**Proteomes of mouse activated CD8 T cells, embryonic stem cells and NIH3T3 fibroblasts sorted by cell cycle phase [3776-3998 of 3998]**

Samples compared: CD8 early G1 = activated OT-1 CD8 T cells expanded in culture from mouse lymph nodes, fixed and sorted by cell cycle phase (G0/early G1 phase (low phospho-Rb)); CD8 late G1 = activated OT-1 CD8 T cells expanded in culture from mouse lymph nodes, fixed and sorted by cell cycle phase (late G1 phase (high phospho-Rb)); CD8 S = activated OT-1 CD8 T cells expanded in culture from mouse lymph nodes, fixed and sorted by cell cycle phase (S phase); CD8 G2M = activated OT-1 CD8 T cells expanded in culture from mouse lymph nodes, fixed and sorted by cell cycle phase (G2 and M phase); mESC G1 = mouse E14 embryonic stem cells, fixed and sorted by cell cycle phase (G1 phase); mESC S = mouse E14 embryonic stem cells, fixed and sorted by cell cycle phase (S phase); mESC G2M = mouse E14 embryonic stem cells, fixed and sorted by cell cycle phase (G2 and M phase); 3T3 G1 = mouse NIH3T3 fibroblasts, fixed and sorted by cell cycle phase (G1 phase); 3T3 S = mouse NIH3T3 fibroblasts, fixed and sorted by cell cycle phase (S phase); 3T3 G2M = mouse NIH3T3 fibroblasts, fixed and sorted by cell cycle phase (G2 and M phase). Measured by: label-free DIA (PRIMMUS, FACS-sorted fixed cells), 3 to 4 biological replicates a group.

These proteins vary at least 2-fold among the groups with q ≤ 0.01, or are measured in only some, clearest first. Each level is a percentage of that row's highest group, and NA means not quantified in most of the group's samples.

| gene | protein | CD8 early G1 | CD8 late G1 | CD8 S | CD8 G2M | mESC G1 | mESC S | mESC G2M | 3T3 G1 | 3T3 S | 3T3 G2M |
| --- | --- | --- | --- | --- | --- | --- | --- | --- | --- | --- | --- |
| Lamb2 | Laminin subunit beta-2 | NA | NA | NA | NA | 54 | 42 | 55 | 82 | 100 | 89 |
| Ccdc88b | Coiled-coil domain-containing protein 88B | 100 | 93 | 92 | 93 | NA | NA | NA | NA | 39 | 53 |
| Utf1 | Undifferentiated embryonic cell transcription factor 1 | NA | NA | NA | NA | 83 | 95 | 100 | NA | NA | NA |
| Slc16a3 | Monocarboxylate transporter 4 | 100 | 90 | 90 | 94 | 53 | 48 | 53 | NA | NA | NA |
| Unc13d | Protein unc-13 homolog D | 100 | 94 | 90 | 91 | NA | 61 | 98 | 58 | 52 | 48 |
| Fermt3 | Fermitin family homolog 3 | 100 | 89 | 85 | 85 | NA | NA | NA | NA | NA | NA |
| Syngr1 | Synaptogyrin-1 | NA | NA | NA | NA | 100 | 81 | 44 | NA | NA | NA |
| Cpq | Carboxypeptidase Q | NA | NA | NA | NA | 47 | NA | NA | 84 | 100 | 86 |
| Plcg2 | 1-phosphatidylinositol 4,5-bisphosphate phosphodiesterase gamma-2 | 100 | 98 | 98 | 95 | 67 | 65 | 59 | NA | NA | NA |
| Arhgap30 | Rho GTPase-activating protein 30 | 79 | 72 | 69 | 71 | 24 | NA | 43 | 77 | NA | 100 |
| Tgtp2/Tgtp1 | T-cell-specific guanine nucleotide triphosphate-binding protein 2 | 99 | 100 | 90 | 83 | NA | NA | NA | NA | NA | NA |
| C1d | Nuclear nucleic acid-binding protein C1D | 52 | 52 | 52 | 57 | NA | 100 | NA | 68 | NA | 63 |
| Sorbs3 | Vinexin | NA | NA | NA | NA | NA | NA | NA | 72 | 100 | 85 |
| Fcer1g | High affinity immunoglobulin epsilon receptor subunit gamma | 100 | 67 | 66 | 65 | NA | NA | NA | NA | NA | NA |
| Ccn2 | CCN family member 2 | NA | NA | NA | NA | NA | NA | NA | 52 | 100 | 52 |
| Acap1 | Arf-GAP with coiled-coil, ANK repeat and PH domain-containing protein 1 | 100 | 89 | 87 | 91 | NA | NA | NA | NA | NA | NA |
| Lrrc75a | Leucine-rich repeat-containing protein 75A | NA | NA | NA | NA | 100 | NA | NA | 37 | 38 | 38 |
| Fblim1 | Filamin-binding LIM protein 1 | NA | NA | NA | NA | 97 | 100 | 90 | 61 | 55 | 58 |
| Gzmc | Granzyme C | 100 | 86 | 89 | 100 | NA | NA | NA | NA | NA | NA |
| Aebp1 | Adipocyte enhancer-binding protein 1 | NA | NA | NA | NA | NA | 71 | NA | 100 | 95 | 95 |
| Lama1 | Laminin subunit alpha-1 | NA | NA | NA | NA | 86 | 78 | 100 | NA | NA | NA |
| Ndufaf3 | NADH dehydrogenase [ubiquinone] 1 alpha subcomplex assembly factor 3 | 82 | 92 | 90 | 100 | 70 | 63 | 64 | NA | NA | NA |
| Tapbpl | Tapasin-related protein | 98 | 96 | 100 | 93 | NA | NA | NA | 36 | 76 | 57 |
| Iigp1 | Interferon-inducible GTPase 1 | 89 | 100 | 91 | 81 | NA | NA | NA | NA | NA | NA |
| Paip2 | Polyadenylate-binding protein-interacting protein 2 | 31 | NA | NA | NA | 82 | 84 | 70 | 100 | 92 | 81 |
| Lag3 | Lymphocyte activation gene 3 protein | 100 | 74 | 72 | 70 | NA | NA | NA | NA | NA | NA |
| Yap1 | Transcriptional coactivator YAP1 | NA | NA | NA | NA | 58 | 54 | 54 | 87 | 100 | 78 |
| Runx3 | Runt-related transcription factor 3 | 55 | 54 | 55 | 55 | 64 | 100 | NA | 41 | 46 | 34 |
| Fkbp7 | Peptidyl-prolyl cis-trans isomerase FKBP7 | NA | 100 | NA | NA | NA | NA | NA | 30 | 48 | 30 |
| Hscb | Iron-sulfur cluster co-chaperone protein HscB | 94 | 100 | 94 | 93 | 75 | 62 | 62 | 65 | NA | NA |
| Arhgap15 | Rho GTPase-activating protein 15 | 100 | 88 | 85 | 90 | NA | NA | NA | NA | NA | NA |
| Ddr2 | Discoidin domain-containing receptor 2 | NA | NA | NA | NA | NA | NA | NA | 87 | 86 | 100 |
| Samsn1 | SAM domain-containing protein SAMSN-1 | 100 | 88 | 80 | 83 | NA | NA | NA | NA | NA | NA |
| Sash3 | SAM and SH3 domain-containing protein 3 | 100 | 94 | 94 | 89 | NA | NA | NA | NA | NA | NA |
| Casp1 | Caspase-1 | 100 | 74 | 76 | 71 | NA | NA | NA | NA | NA | NA |
| Eml1 | Echinoderm microtubule-associated protein-like 1 | NA | NA | NA | NA | NA | NA | NA | 100 | 78 | 82 |
| Laptm5 | Lysosomal-associated transmembrane protein 5 | 100 | 75 | 68 | 61 | NA | NA | NA | NA | NA | NA |
| Gimap1 | GTPase IMAP family member 1 | 100 | 82 | 87 | 86 | NA | NA | NA | NA | NA | NA |
| Prkcq | Protein kinase C theta type | 100 | 95 | 89 | 93 | NA | NA | NA | NA | NA | NA |
| Slfn1 | Schlafen family member 1 | 100 | 82 | 74 | 71 | NA | NA | NA | NA | NA | NA |
| Nckap1l | Nck-associated protein 1-like | 100 | 90 | 87 | 87 | NA | NA | NA | NA | NA | NA |
| Slc66a3 | Solute carrier family 66 member 3 | 100 | 82 | 73 | 81 | NA | NA | NA | NA | NA | NA |
| Setd4 | SET domain-containing protein 4 | 100 | 86 | 84 | 71 | NA | 82 | 68 | NA | NA | NA |
| Trpv2 | Transient receptor potential cation channel subfamily V member 2 | 100 | 77 | 74 | 76 | NA | NA | NA | NA | NA | NA |
| Rassf2 | Ras association domain-containing protein 2 | 100 | 85 | 87 | 88 | 53 | NA | NA | 45 | 50 | 49 |
| Mcfd2 | Multiple coagulation factor deficiency protein 2 homolog | NA | NA | NA | NA | NA | NA | NA | 72 | 100 | 48 |
| Ptk7 | Inactive tyrosine-protein kinase 7 | NA | NA | NA | NA | 76 | 72 | 69 | 100 | 87 | 83 |
| S100a13 | Protein S100-A13 | 94 | 78 | 76 | 70 | NA | NA | NA | 90 | 100 | 98 |
| Cd247 | T-cell surface glycoprotein CD3 zeta chain | 100 | 89 | 87 | 90 | NA | NA | NA | NA | NA | NA |
| Grb7 | Growth factor receptor-bound protein 7 | NA | NA | NA | NA | 45 | 51 | 51 | 69 | 100 | 84 |
| Tead1 | Transcriptional enhancer factor TEF-1 | NA | NA | NA | NA | 76 | 81 | 70 | 100 | 92 | 96 |
| Ca2 | Carbonic anhydrase 2 | NA | NA | NA | NA | 76 | 82 | 100 | NA | NA | NA |
| Tmem119 | Transmembrane protein 119 | NA | NA | NA | NA | NA | NA | NA | 100 | 84 | 78 |
| Gzmb | Granzyme B(G,H) | 90 | 89 | 91 | 100 | NA | NA | NA | NA | NA | NA |
| Mns1 | Meiosis-specific nuclear structural protein 1 | NA | 43 | NA | 63 | 73 | 51 | 51 | 100 | 81 | 82 |
| Dppa4 | Developmental pluripotency-associated protein 4 | NA | NA | NA | NA | 90 | 100 | 90 | NA | NA | NA |
| Sema4a | Semaphorin-4A | 100 | 93 | 91 | 95 | NA | NA | NA | NA | NA | NA |
| Tjp1 | Tight junction protein 1 | NA | NA | NA | NA | 61 | 59 | 62 | 89 | 100 | 96 |
| Pla2g4a | Cytosolic phospholipase A2 | NA | NA | NA | NA | NA | NA | NA | 100 | 90 | 98 |
| Epb41l1 | Band 4.1-like protein 1 | NA | NA | NA | NA | 100 | 99 | 98 | 76 | 76 | 76 |
| Parvg | Gamma-parvin | 100 | 91 | 90 | 92 | NA | NA | NA | NA | NA | NA |
| Cd37 | Leukocyte antigen CD37 | 100 | 93 | 90 | 100 | NA | NA | 62 | NA | NA | NA |
| Ccn1 | CCN family member 1 | NA | NA | NA | NA | NA | NA | NA | 52 | 100 | 54 |
| Prkca | Protein kinase C alpha type | 78 | 69 | 67 | 64 | NA | NA | NA | 100 | 93 | 93 |
| Arhgap45 | Rho GTPase-activating protein 45 | 100 | 91 | 90 | 90 | NA | NA | NA | NA | NA | NA |
| Ikzf3 | Zinc finger protein Aiolos | 84 | 97 | 98 | 100 | NA | NA | NA | NA | NA | NA |
| H2-Q7 | H-2 class I histocompatibility antigen, Q7 alpha chain | 97 | 100 | 89 | 100 | NA | NA | NA | NA | NA | NA |
| Lamc1 | Laminin subunit gamma-1 | NA | NA | NA | NA | 93 | 100 | 94 | 92 | 99 | 88 |
| Sp110 | Sp110 nuclear body protein | 92 | 97 | 100 | 99 | NA | NA | NA | NA | NA | NA |
| Ctsc | Dipeptidyl peptidase 1 | 100 | 96 | 91 | 95 | NA | NA | NA | NA | NA | NA |
| Mest | Mesoderm-specific transcript protein | NA | NA | NA | NA | 83 | 86 | 100 | NA | NA | NA |
| Ifi202 | Interferon-activable protein 202 | NA | NA | NA | NA | NA | NA | NA | 100 | 89 | 100 |
| Ubash3a | Ubiquitin-associated and SH3 domain-containing protein A | 92 | 100 | 97 | 100 | NA | NA | NA | NA | NA | NA |
| Hspb1 | Heat shock protein beta-1 | NA | NA | NA | NA | 87 | 87 | 100 | NA | NA | NA |
| Ecm1 | Extracellular matrix protein 1 | NA | NA | NA | NA | NA | NA | 56 | 90 | 100 | 86 |
| Mmp14 | Matrix metalloproteinase-14 | NA | NA | NA | NA | NA | NA | NA | 97 | 90 | 100 |
| Ehd2 | EH domain-containing protein 2 | NA | NA | NA | NA | NA | NA | NA | 92 | 97 | 100 |
| Cnn1 | Calponin-1 | NA | NA | NA | NA | NA | NA | NA | 89 | 100 | 99 |
| Nid2 | Nidogen-2 | NA | NA | NA | NA | 100 | 100 | 90 | 67 | 80 | 67 |
| Sema4d | Semaphorin-4D | 100 | 95 | 93 | 95 | NA | NA | NA | NA | NA | NA |
| Vav1 | Proto-oncogene vav | 100 | 95 | 93 | 95 | NA | NA | NA | NA | NA | NA |
| Rcsd1 | CapZ-interacting protein | 100 | 94 | 87 | 92 | NA | NA | NA | NA | NA | NA |
| Lpxn | Leupaxin | 100 | 80 | 78 | 81 | NA | NA | NA | NA | NA | NA |
| Prkcb | Protein kinase C beta type | 66 | 63 | 61 | 59 | NA | NA | NA | 100 | 86 | 94 |
| Kctd3 | BTB/POZ domain-containing protein KCTD3 | NA | NA | NA | NA | 55 | 95 | 63 | NA | NA | 100 |
| Hemgn | Hemogen | 78 | 92 | 100 | 98 | NA | NA | NA | NA | NA | NA |
| Tespa1 | Protein TESPA1 | 99 | 99 | 100 | 90 | NA | NA | NA | NA | NA | NA |
| Oas3 | 2'-5'-oligoadenylate synthase 3 | 100 | 80 | 78 | 81 | NA | NA | NA | NA | NA | NA |
| Eomes | Eomesodermin homolog | 71 | 93 | 99 | 100 | NA | NA | NA | NA | NA | NA |
| Tagln | Transgelin | NA | NA | NA | NA | NA | NA | NA | 74 | 100 | 80 |
| Htatip2 | Protein HTATIP2 | 100 | 93 | 92 | 93 | NA | NA | NA | NA | NA | NA |
| Dppa5a | Developmental pluripotency-associated protein 5A | NA | NA | NA | NA | 64 | 91 | 100 | NA | NA | NA |
| Ptgs1 | Prostaglandin G/H synthase 1 | NA | NA | NA | NA | NA | NA | NA | 93 | 94 | 100 |
| Il16 | Pro-interleukin-16 | 100 | 88 | 88 | 88 | NA | NA | NA | NA | NA | NA |
| Hsd11b1 | 11-beta-hydroxysteroid dehydrogenase 1 | 100 | 78 | 77 | 84 | NA | NA | NA | NA | NA | NA |
| Cdc42ep4 | Cdc42 effector protein 4 | NA | NA | NA | NA | 59 | 62 | 63 | 92 | 99 | 100 |
| Phldb2 | Pleckstrin homology-like domain family B member 2 | NA | NA | NA | NA | NA | NA | NA | 92 | 94 | 100 |
| Sdr39u1 | Epimerase family protein SDR39U1 | 100 | 82 | 85 | 87 | NA | NA | NA | NA | NA | NA |
| Dlk1 | Protein delta homolog 1 | NA | NA | NA | NA | NA | NA | NA | 100 | 76 | 62 |
| Cavin2 | Caveolae-associated protein 2 | NA | NA | NA | NA | NA | NA | NA | 85 | 100 | 88 |
| Col2a1 | Collagen alpha-1(II) chain | NA | NA | NA | NA | NA | NA | NA | 87 | 100 | 83 |
| Zscan10 | Zinc finger and SCAN domain-containing protein 10 | NA | NA | NA | NA | 97 | 100 | 93 | NA | NA | NA |
| Cthrc1 | Collagen triple helix repeat-containing protein 1 | NA | NA | NA | NA | NA | NA | NA | 100 | 83 | 63 |
| Pon3 | Serum paraoxonase/lactonase 3 | NA | NA | NA | NA | NA | NA | NA | 98 | 93 | 100 |
| Nr5a2 | Nuclear receptor subfamily 5 group A member 2 | NA | NA | NA | NA | 100 | 83 | 58 | NA | 85 | 75 |
| P01851 | T-cell receptor beta-2 chain C region | 100 | 84 | 81 | 77 | NA | NA | NA | NA | NA | NA |
| Arhgap25 | Rho GTPase-activating protein 25 | 100 | 86 | 82 | 83 | NA | NA | NA | NA | NA | NA |
| Fyb1 | FYN-binding protein 1 | 94 | 97 | 95 | 100 | NA | NA | NA | NA | NA | NA |
| Hmgn1 | Non-histone chromosomal protein HMG-14 | NA | NA | NA | NA | 100 | 64 | 60 | 58 | 74 | 66 |
| Tanc2 | Protein TANC2 | NA | NA | NA | NA | 82 | 71 | 68 | 100 | 94 | 80 |
| Itgal | Integrin alpha-L | 100 | 99 | 96 | 96 | NA | NA | NA | NA | NA | NA |
| Tet1 | Methylcytosine dioxygenase TET1 | NA | NA | NA | NA | 74 | 73 | 71 | 100 | 73 | 78 |
| Card11 | Caspase recruitment domain-containing protein 11 | 100 | 98 | 94 | 97 | NA | NA | NA | NA | NA | NA |
| Prrx1 | Paired mesoderm homeobox protein 1 | NA | NA | NA | NA | NA | NA | NA | 100 | 98 | 84 |
| Mymx | Protein myomixer | NA | NA | NA | NA | 90 | 73 | 100 | NA | NA | NA |
| Plat | Tissue-type plasminogen activator | NA | NA | NA | NA | NA | NA | NA | 100 | 91 | 64 |
| Lat | Linker for activation of T-cells family member 1 | 95 | 100 | 97 | 97 | NA | NA | NA | NA | NA | NA |
| Gbp3 | Guanylate-binding protein 3 | 100 | 89 | 83 | 82 | NA | NA | NA | NA | NA | NA |
| Ikzf1 | DNA-binding protein Ikaros | 93 | 97 | 95 | 100 | NA | NA | NA | NA | NA | NA |
| Gpsm3 | G-protein-signaling modulator 3 | 100 | 90 | 83 | 81 | NA | NA | NA | NA | NA | NA |
| Tnfaip8l2 | Tumor necrosis factor alpha-induced protein 8-like protein 2 | 100 | 85 | 83 | 79 | NA | NA | NA | NA | NA | NA |
| Ugcg | Ceramide glucosyltransferase | 99 | 93 | 94 | 100 | NA | NA | NA | NA | NA | NA |
| Ppm1h | Protein phosphatase 1H | 100 | 93 | 92 | 98 | NA | NA | NA | NA | NA | NA |
| Znf22 | Zinc finger protein 22 | 100 | 99 | 91 | 95 | NA | NA | NA | NA | NA | NA |
| Cd28 | T-cell-specific surface glycoprotein CD28 | 100 | 83 | 84 | 87 | NA | NA | NA | NA | NA | NA |
| Col18a1 | Collagen alpha-1(XVIII) chain | NA | 82 | 100 | NA | 75 | 68 | 66 | NA | NA | NA |
| Gimap5 | GTPase IMAP family member 5 | 100 | 85 | 84 | 84 | NA | NA | NA | NA | NA | NA |
| Dok2 | Docking protein 2 | 98 | 100 | 96 | 98 | NA | NA | NA | NA | NA | NA |
| Tcea3 | Transcription elongation factor A protein 3 | NA | NA | NA | NA | 100 | 95 | 88 | NA | NA | NA |
| Pipox | Peroxisomal sarcosine oxidase | NA | NA | NA | NA | 87 | 95 | 100 | NA | NA | NA |
| Aif1l | Allograft inflammatory factor 1-like | NA | NA | NA | NA | NA | NA | NA | 75 | 100 | 81 |
| Grap2 | GRB2-related adaptor protein 2 | 100 | 98 | 96 | 97 | NA | NA | NA | NA | NA | NA |
| Fli1 | Friend leukemia integration 1 transcription factor | 94 | 94 | 98 | 100 | NA | NA | NA | NA | NA | NA |
| Cd3g | T-cell surface glycoprotein CD3 gamma chain | 100 | 87 | 85 | 86 | NA | NA | NA | NA | NA | NA |
| Gas2 | Growth arrest-specific protein 2 | NA | NA | NA | NA | NA | NA | NA | 100 | 77 | 78 |
| Cav1 | Caveolin-1 | NA | NA | NA | NA | NA | NA | NA | 88 | 100 | 93 |
| Lmod1 | Leiomodin-1 | NA | NA | NA | NA | NA | NA | NA | 95 | 97 | 100 |
| Gzma | Granzyme A | 100 | 92 | 97 | 93 | NA | NA | NA | NA | NA | NA |
| Adh7 | All-trans-retinol dehydrogenase [NAD(+)] ADH7 | NA | NA | NA | NA | NA | NA | NA | 100 | 77 | 95 |
| Cbr2 | Carbonyl reductase [NADPH] 2 | NA | NA | 73 | NA | NA | NA | NA | 100 | 95 | 96 |
| Fam169a | Soluble lamin-associated protein of 75 kDa | NA | NA | NA | NA | 97 | 100 | 78 | NA | NA | NA |
| Rasal3 | RAS protein activator like-3 | 97 | 100 | 97 | 100 | NA | NA | NA | NA | NA | NA |
| Tppp3 | Tubulin polymerization-promoting protein family member 3 | NA | NA | NA | NA | 100 | 94 | 80 | NA | 83 | NA |
| Rhox5 | Homeobox protein Rhox5 | NA | NA | NA | NA | 83 | 100 | 100 | NA | NA | NA |
| Efemp1 | EGF-containing fibulin-like extracellular matrix protein 1 | NA | NA | NA | NA | NA | NA | NA | 81 | 100 | 85 |
| Lin28a | Protein lin-28 homolog A | NA | NA | NA | NA | 75 | 93 | 100 | NA | NA | NA |
| Slc38a4 | Sodium-coupled neutral amino acid transporter 4 | NA | NA | NA | NA | 94 | 100 | 94 | 94 | 74 | 86 |
| Evi2b | Protein EVI2B | 100 | 87 | 85 | 86 | NA | NA | NA | NA | NA | NA |
| Fam114a1 | Protein Noxp20 | NA | NA | NA | NA | NA | NA | NA | 100 | 86 | 83 |
| Sit1 | Signaling threshold-regulating transmembrane adapter 1 | 87 | 93 | 96 | 100 | NA | NA | NA | NA | NA | NA |
| Cd3e | T-cell surface glycoprotein CD3 epsilon chain | 100 | 88 | 88 | 86 | NA | NA | NA | NA | NA | NA |
| Nmes1 | Normal mucosa of esophagus-specific gene 1 protein | 100 | 87 | 85 | 87 | NA | NA | NA | NA | NA | NA |
| Slfn2 | Schlafen family member 2 | 97 | 100 | 100 | 99 | NA | NA | NA | NA | NA | NA |
| Akna | Microtubule organization protein AKNA | 90 | 85 | 100 | 93 | NA | NA | NA | NA | NA | NA |
| Vcam1 | Vascular cell adhesion protein 1 | NA | NA | NA | NA | NA | NA | NA | 92 | 100 | 92 |
| Lire1 | LINE-1 retrotransposable element ORF1 protein | NA | NA | NA | NA | 100 | 80 | 94 | NA | NA | NA |
| Cspg4 | Chondroitin sulfate proteoglycan 4 | NA | NA | NA | NA | NA | NA | NA | 90 | 100 | 88 |
| Cbr3 | Carbonyl reductase [NADPH] 3 | NA | NA | NA | NA | 77 | 93 | 93 | 100 | 90 | 93 |
| Fbxo15 | F-box only protein 15 | NA | NA | NA | NA | 94 | 79 | 100 | NA | NA | NA |
| Gimap9 | GTPase IMAP family member 9 | 100 | 92 | 89 | 86 | NA | NA | NA | NA | NA | NA |
| P3h3 | Prolyl 3-hydroxylase 3 | NA | NA | NA | NA | NA | NA | NA | 100 | 97 | 80 |
| Rac2 | Ras-related C3 botulinum toxin substrate 2 | 100 | 90 | 83 | 87 | NA | NA | NA | NA | NA | NA |
| Slc25a33 | Solute carrier family 25 member 33 | NA | NA | NA | NA | 97 | 92 | 78 | 100 | 95 | 94 |
| Il2rb | Interleukin-2 receptor subunit beta | 100 | 87 | 96 | 94 | NA | NA | NA | NA | NA | NA |
| Lancl3 | LanC-like protein 3 | NA | NA | NA | NA | NA | NA | NA | 79 | 80 | 100 |
| App | Amyloid-beta precursor protein | NA | NA | NA | NA | NA | NA | NA | 92 | 100 | 96 |
| Myl9 | Myosin regulatory light polypeptide 9 | NA | NA | NA | NA | NA | NA | NA | 79 | 100 | 79 |
| Myo1f | Unconventional myosin-If | 100 | 86 | 85 | 89 | NA | NA | NA | NA | NA | 86 |
| Cd34 | Hematopoietic progenitor cell antigen CD34 | NA | NA | NA | NA | NA | NA | NA | 80 | 100 | 85 |
| Grb10 | Growth factor receptor-bound protein 10 | NA | NA | NA | NA | NA | NA | NA | 98 | 100 | 97 |
| Sox2 | Transcription factor SOX-2 | NA | NA | NA | NA | 80 | 100 | 91 | NA | NA | NA |
| Irgm2 | Immunity-related GTPase family M protein 2 | 100 | 94 | 90 | 88 | NA | NA | NA | NA | NA | NA |
| Cd2 | T-cell surface antigen CD2 | 87 | 83 | 83 | 85 | NA | NA | NA | NA | 100 | 88 |
| Cd5 | T-cell surface glycoprotein CD5 | 91 | 99 | 91 | 100 | NA | NA | NA | NA | NA | 81 |
| Msrb3 | Methionine-R-sulfoxide reductase B3, mitochondrial | NA | NA | NA | NA | NA | NA | NA | 100 | 94 | 81 |
| Jaml | Junctional adhesion molecule-like | 92 | 100 | 87 | 87 | NA | NA | NA | NA | NA | NA |
| Ptpn7 | Tyrosine-protein phosphatase non-receptor type 7 | 100 | 92 | 88 | 91 | NA | NA | NA | NA | NA | NA |
| Cyth4 | Cytohesin-4 | 100 | 90 | 90 | 93 | NA | NA | NA | NA | NA | NA |
| Prag1 | Inactive tyrosine-protein kinase PRAG1 | 92 | 88 | 91 | 100 | NA | NA | NA | NA | NA | NA |
| Aqp1 | Aquaporin-1 | NA | NA | NA | NA | NA | NA | NA | 83 | 96 | 100 |
| Hcls1 | Hematopoietic lineage cell-specific protein | 100 | 95 | 93 | 93 | NA | NA | NA | NA | NA | NA |
| Cd48 | CD48 antigen | 100 | 92 | 87 | 95 | NA | NA | NA | NA | NA | NA |
| Amt | Aminomethyltransferase, mitochondrial | NA | NA | NA | NA | 84 | 90 | 100 | NA | NA | NA |
| Fzd7 | Frizzled-7 | NA | NA | NA | NA | 84 | 96 | 100 | 99 | 93 | 99 |
| Tuba3a | Tubulin alpha-3 chain | NA | NA | NA | NA | 96 | 92 | 100 | 85 | 85 | 96 |
| Il2rg | Cytokine receptor common subunit gamma | 99 | 99 | 95 | 100 | NA | NA | NA | NA | NA | NA |
| Ctsw | Cathepsin W | 100 | 95 | 95 | 89 | NA | NA | NA | NA | NA | NA |
| Lox | Protein-lysine 6-oxidase | NA | NA | NA | NA | NA | NA | NA | 100 | 86 | 93 |
| Slamf7 | SLAM family member 7 | 100 | 93 | 92 | 90 | NA | NA | NA | NA | NA | NA |
| Dhrs9 | Dehydrogenase/reductase SDR family member 9 | NA | NA | NA | NA | NA | NA | NA | 87 | 92 | 100 |
| Cdh2 | Cadherin-2 | NA | NA | NA | NA | NA | NA | NA | 87 | 94 | 100 |
| Nr0b1 | Nuclear receptor subfamily 0 group B member 1 | NA | NA | NA | NA | 100 | 94 | 99 | NA | NA | NA |
| Gm12250 | Interferon-gamma-inducible GTPase 10 | 91 | 100 | 95 | 94 | NA | NA | NA | NA | NA | NA |
| Lcp2 | Lymphocyte cytosolic protein 2 | 100 | 93 | 90 | 92 | NA | NA | NA | NA | NA | NA |
| Ptprcap | Protein tyrosine phosphatase receptor type C-associated protein | 100 | 92 | 89 | 89 | NA | NA | NA | NA | NA | NA |
| Apoe | Apolipoprotein E | NA | NA | NA | NA | 100 | 99 | 97 | NA | NA | NA |
| Mxra8 | Matrix remodeling-associated protein 8 | NA | NA | NA | NA | NA | NA | NA | 100 | 89 | 93 |
| Jakmip1 | Janus kinase and microtubule-interacting protein 1 | 100 | 93 | 94 | 95 | NA | NA | NA | NA | NA | NA |
| Agap2 | Arf-GAP with GTPase, ANK repeat and PH domain-containing protein 2 | 100 | 93 | 92 | 91 | NA | NA | NA | NA | NA | NA |
| Gcna | Germ cell nuclear acidic protein | NA | NA | NA | NA | 100 | 87 | 90 | NA | NA | NA |
| Lta | Lymphotoxin-alpha | 89 | 94 | 92 | 100 | NA | NA | NA | NA | NA | NA |
| Samtor | S-adenosylmethionine sensor upstream of mTORC1 | NA | NA | NA | NA | NA | NA | 98 | 100 | 99 | 88 |
| Ptgs2 | Prostaglandin G/H synthase 2 | NA | NA | NA | NA | NA | NA | NA | 88 | 100 | 93 |
| Znf414 | Zinc finger protein 414 | 100 | 93 | 93 | 94 | NA | NA | NA | NA | NA | NA |
| Alg13 | UDP-N-acetylglucosamine transferase subunit ALG13 | NA | NA | NA | NA | 90 | 100 | 99 | NA | NA | NA |
| Cd27 | CD27 antigen | 100 | 97 | 94 | 91 | NA | NA | NA | NA | NA | NA |
| Copz2 | Coatomer subunit zeta-2 | NA | NA | NA | NA | NA | NA | NA | 100 | 91 | 91 |
| Cd8a | T-cell surface glycoprotein CD8 alpha chain | 100 | 97 | 92 | 91 | NA | NA | NA | NA | NA | NA |
| Psmb9 | Proteasome subunit beta type-9 | 100 | 97 | 92 | 95 | NA | NA | NA | NA | NA | NA |
| Cd3d | T-cell surface glycoprotein CD3 delta chain | 100 | 95 | 93 | 93 | NA | NA | NA | NA | NA | NA |
| Ooep | Oocyte-expressed protein homolog | NA | NA | NA | NA | 98 | 100 | 91 | NA | NA | NA |
| Dnmt3l | DNA (cytosine-5)-methyltransferase 3-like | NA | NA | NA | NA | 100 | 97 | 91 | NA | NA | NA |
| Eras | GTPase ERas | NA | NA | NA | NA | 100 | 92 | 94 | NA | NA | NA |
| Fabp3 | Fatty acid-binding protein, heart | NA | NA | NA | NA | 93 | 93 | 100 | NA | NA | NA |
| Cavin3 | Caveolae-associated protein 3 | NA | NA | NA | NA | NA | NA | NA | 100 | 93 | 100 |
| Alpl | Alkaline phosphatase, tissue-nonspecific isozyme | NA | NA | NA | NA | 100 | 99 | 95 | NA | NA | NA |
| Cd8b | T-cell surface glycoprotein CD8 beta chain | 100 | 98 | 100 | 95 | NA | NA | NA | NA | NA | NA |
| Tbc1d10c | Carabin | 100 | 98 | 96 | 95 | NA | NA | NA | NA | NA | NA |
| P4ha3 | Prolyl 4-hydroxylase subunit alpha-3 | NA | NA | NA | NA | NA | NA | NA | 97 | 100 | 96 |
| Arhgap27 | Rho GTPase-activating protein 27 | 100 | 99 | 99 | 97 | NA | NA | NA | NA | NA | NA |
| Bgn | Biglycan | NA | NA | NA | NA | NA | NA | NA | 99 | 100 | 97 |
| Rbpms2 | RNA-binding protein with multiple splicing 2 | NA | NA | NA | NA | 98 | 99 | 100 | NA | NA | NA |
| Cdc42ep2 | Cdc42 effector protein 2 | NA | NA | NA | NA | NA | NA | NA | 99 | 99 | 100 |